Mouse heart proteome one and seven days after transverse aortic constriction or sham surgery

Transverse aortic constriction (TAC) narrows the aortic arch with a ligature, forcing the left ventricle to pump against raised pressure. The heart responds over days to weeks with cardiomyocyte hypertrophy, fetal gene re-expression and fibrosis, and can eventually fail. Whole hearts from mice given TAC or a sham operation, which involves the same surgery without tightening the ligature, were collected one day and seven days afterwards, and their total proteomes were compared using isobaric tags.

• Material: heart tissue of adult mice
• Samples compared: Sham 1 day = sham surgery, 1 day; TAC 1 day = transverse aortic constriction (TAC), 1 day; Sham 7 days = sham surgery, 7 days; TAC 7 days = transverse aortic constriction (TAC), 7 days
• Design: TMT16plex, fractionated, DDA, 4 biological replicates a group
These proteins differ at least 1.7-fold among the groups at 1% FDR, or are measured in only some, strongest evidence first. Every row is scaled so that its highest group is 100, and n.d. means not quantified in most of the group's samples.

Apcs: Sham 1 day = 87, TAC 1 day = 100, Sham 7 days = 20, TAC 7 days = 38; Saa2: Sham 1 day = 69, TAC 1 day = 100, Sham 7 days = 18, TAC 7 days = 22; Saa1: Sham 1 day = 76, TAC 1 day = 100, Sham 7 days = 22, TAC 7 days = 31; Serpina3n: Sham 1 day = 100, TAC 1 day = 96, Sham 7 days = 31, TAC 7 days = 32; Myh7: Sham 1 day = 27, TAC 1 day = 30, Sham 7 days = 30, TAC 7 days = 100; Itih4: Sham 1 day = 94, TAC 1 day = 100, Sham 7 days = 42, TAC 7 days = 53; Lrg1: Sham 1 day = 98, TAC 1 day = 100, Sham 7 days = 37, TAC 7 days = 50; Postn: Sham 1 day = 23, TAC 1 day = 25, Sham 7 days = 27, TAC 7 days = 100; Nppa: Sham 1 day = 30, TAC 1 day = 33, Sham 7 days = 29, TAC 7 days = 100; Ankrd1: Sham 1 day = 50, TAC 1 day = 89, Sham 7 days = 45, TAC 7 days = 100; Mt2: Sham 1 day = 81, TAC 1 day = 100, Sham 7 days = 29, TAC 7 days = 61; Mcm3: Sham 1 day = 43, TAC 1 day = 48, Sham 7 days = 48, TAC 7 days = 100; Usp13: Sham 1 day = 48, TAC 1 day = 51, Sham 7 days = 60, TAC 7 days = 100; Xirp2: Sham 1 day = 35, TAC 1 day = 42, Sham 7 days = 38, TAC 7 days = 100; Serpina3m: Sham 1 day = 91, TAC 1 day = 100, Sham 7 days = 48, TAC 7 days = 48; P3h3: Sham 1 day = 39, TAC 1 day = 48, Sham 7 days = 44, TAC 7 days = 100; Thbs4: Sham 1 day = 32, TAC 1 day = 33, Sham 7 days = 41, TAC 7 days = 100; Nrap: Sham 1 day = 41, TAC 1 day = 49, Sham 7 days = 44, TAC 7 days = 100; Fbln2: Sham 1 day = 41, TAC 1 day = 47, Sham 7 days = 47, TAC 7 days = 100; Hp: Sham 1 day = 93, TAC 1 day = 100, Sham 7 days = 40, TAC 7 days = 47; Ccn2: Sham 1 day = 39, TAC 1 day = 73, Sham 7 days = 37, TAC 7 days = 100; Fhl1: Sham 1 day = 42, TAC 1 day = 45, Sham 7 days = 43, TAC 7 days = 100; Nes: Sham 1 day = 48, TAC 1 day = 52, Sham 7 days = 57, TAC 7 days = 100; Tmsb10: Sham 1 day = 41, TAC 1 day = 49, Sham 7 days = 46, TAC 7 days = 100.
Xirp1: Sham 1 day = 48, TAC 1 day = 54, Sham 7 days = 46, TAC 7 days = 100; Gpx7: Sham 1 day = 47, TAC 1 day = 46, Sham 7 days = 47, TAC 7 days = 100; Mcm5: Sham 1 day = 37, TAC 1 day = 41, Sham 7 days = 40, TAC 7 days = 100; Igfbp7: Sham 1 day = 45, TAC 1 day = 47, Sham 7 days = 48, TAC 7 days = 100; Myl1: Sham 1 day = 51, TAC 1 day = 53, Sham 7 days = 44, TAC 7 days = 100; Mrc2: Sham 1 day = 46, TAC 1 day = 45, Sham 7 days = 51, TAC 7 days = 100; Colgalt1: Sham 1 day = 47, TAC 1 day = 53, Sham 7 days = 52, TAC 7 days = 100; Abra: Sham 1 day = 49, TAC 1 day = 75, Sham 7 days = 48, TAC 7 days = 100; Pcp4l1: Sham 1 day = 100, TAC 1 day = 100, Sham 7 days = 95, TAC 7 days = 45; Tubb6: Sham 1 day = 50, TAC 1 day = 53, Sham 7 days = 51, TAC 7 days = 100; Ikbip: Sham 1 day = 49, TAC 1 day = 50, Sham 7 days = 54, TAC 7 days = 100; Aldh1a2: Sham 1 day = 45, TAC 1 day = 47, Sham 7 days = 49, TAC 7 days = 100; Bnip3: Sham 1 day = 97, TAC 1 day = 100, Sham 7 days = 60, TAC 7 days = 53; Capg: Sham 1 day = 55, TAC 1 day = 58, Sham 7 days = 55, TAC 7 days = 100; Aqp7: Sham 1 day = 100, TAC 1 day = 97, Sham 7 days = 90, TAC 7 days = 54; Golim4: Sham 1 day = 57, TAC 1 day = 56, Sham 7 days = 58, TAC 7 days = 100; Ifi204: Sham 1 day = 54, TAC 1 day = 59, Sham 7 days = 48, TAC 7 days = 100; Rtn4: Sham 1 day = 46, TAC 1 day = 47, Sham 7 days = 47, TAC 7 days = 100; Enah: Sham 1 day = 48, TAC 1 day = 57, Sham 7 days = 55, TAC 7 days = 100; Rpl18: Sham 1 day = 52, TAC 1 day = 54, Sham 7 days = 54, TAC 7 days = 100; E0CYV9 (Uncharacterized protein C4orf54 homolog): Sham 1 day = 49, TAC 1 day = 53, Sham 7 days = 51, TAC 7 days = 100; Rbm3: Sham 1 day = 53, TAC 1 day = 66, Sham 7 days = 56, TAC 7 days = 100; Eef1a1: Sham 1 day = 57, TAC 1 day = 60, Sham 7 days = 50, TAC 7 days = 100; Orm1: Sham 1 day = 100, TAC 1 day = 98, Sham 7 days = 56, TAC 7 days = 76.
Loxl2: Sham 1 day = 51, TAC 1 day = 57, Sham 7 days = 54, TAC 7 days = 100; Grn: Sham 1 day = 51, TAC 1 day = 68, Sham 7 days = 69, TAC 7 days = 100; Tmem165: Sham 1 day = 55, TAC 1 day = 57, Sham 7 days = 51, TAC 7 days = 100; Lgals3bp: Sham 1 day = 49, TAC 1 day = 50, Sham 7 days = 50, TAC 7 days = 100; Fga: Sham 1 day = 77, TAC 1 day = 100, Sham 7 days = 50, TAC 7 days = 81; Srsf3: Sham 1 day = 100, TAC 1 day = 67, Sham 7 days = 69, TAC 7 days = 52; Emilin1: Sham 1 day = 58, TAC 1 day = 60, Sham 7 days = 57, TAC 7 days = 100; Ndrg4: Sham 1 day = 53, TAC 1 day = 57, Sham 7 days = 60, TAC 7 days = 100; Rpl3: Sham 1 day = 54, TAC 1 day = 64, Sham 7 days = 61, TAC 7 days = 100; Txndc5: Sham 1 day = 55, TAC 1 day = 56, Sham 7 days = 54, TAC 7 days = 100; Efemp2: Sham 1 day = 55, TAC 1 day = 61, Sham 7 days = 57, TAC 7 days = 100; Mta1: Sham 1 day = 59, TAC 1 day = 54, Sham 7 days = 63, TAC 7 days = 100; Fgb: Sham 1 day = 82, TAC 1 day = 100, Sham 7 days = 52, TAC 7 days = 80; Rps6: Sham 1 day = 54, TAC 1 day = 60, Sham 7 days = 56, TAC 7 days = 100; Flnc: Sham 1 day = 57, TAC 1 day = 59, Sham 7 days = 60, TAC 7 days = 100; Snx1: Sham 1 day = 86, TAC 1 day = 100, Sham 7 days = 60, TAC 7 days = 54; Fkbp10: Sham 1 day = 55, TAC 1 day = 57, Sham 7 days = 56, TAC 7 days = 100; Tmem35a: Sham 1 day = 100, TAC 1 day = 94, Sham 7 days = 82, TAC 7 days = 57; Pkia: Sham 1 day = 100, TAC 1 day = 88, Sham 7 days = 100, TAC 7 days = 57; Sncg: Sham 1 day = 88, TAC 1 day = 88, Sham 7 days = 100, TAC 7 days = 55; Rpl6: Sham 1 day = 68, TAC 1 day = 57, Sham 7 days = 71, TAC 7 days = 100; Synpo2l: Sham 1 day = 58, TAC 1 day = 61, Sham 7 days = 58, TAC 7 days = 100; Serpinh1: Sham 1 day = 59, TAC 1 day = 56, Sham 7 days = 59, TAC 7 days = 100; Sptlc2: Sham 1 day = 57, TAC 1 day = 67, Sham 7 days = 58, TAC 7 days = 100.
Cnn3: Sham 1 day = 60, TAC 1 day = 58, Sham 7 days = 55, TAC 7 days = 100; Rpl17: Sham 1 day = 56, TAC 1 day = 64, Sham 7 days = 56, TAC 7 days = 100; Plekho2: Sham 1 day = 79, TAC 1 day = 100, Sham 7 days = 56, TAC 7 days = 56; Trim47: Sham 1 day = 56, TAC 1 day = 61, Sham 7 days = 60, TAC 7 days = 100; Ugdh: Sham 1 day = 57, TAC 1 day = 61, Sham 7 days = 63, TAC 7 days = 100; Scp2: Sham 1 day = 100, TAC 1 day = 98, Sham 7 days = 90, TAC 7 days = 57; Myh11: Sham 1 day = 57, TAC 1 day = 100, Sham 7 days = 82, TAC 7 days = 63.

Circulating acute-phase proteins such as serum amyloid A-1 and A-2, serum amyloid P-component, haptoglobin and Serpina3n are highest one day after surgery in both sham and TAC hearts. This points to a systemic response to the operation itself and to plasma in the tissue, not to pressure overload. Seven days after TAC, the classic hypertrophy and remodelling markers Nppa, Myh7 and Ankrd1 peak, together with matrix and fibroblast proteins (periostin, thrombospondin-4, fibulin-2, Ccn2) and the replication factors Mcm3 and Mcm5, consistent with fibrosis and proliferation of non-myocyte cells.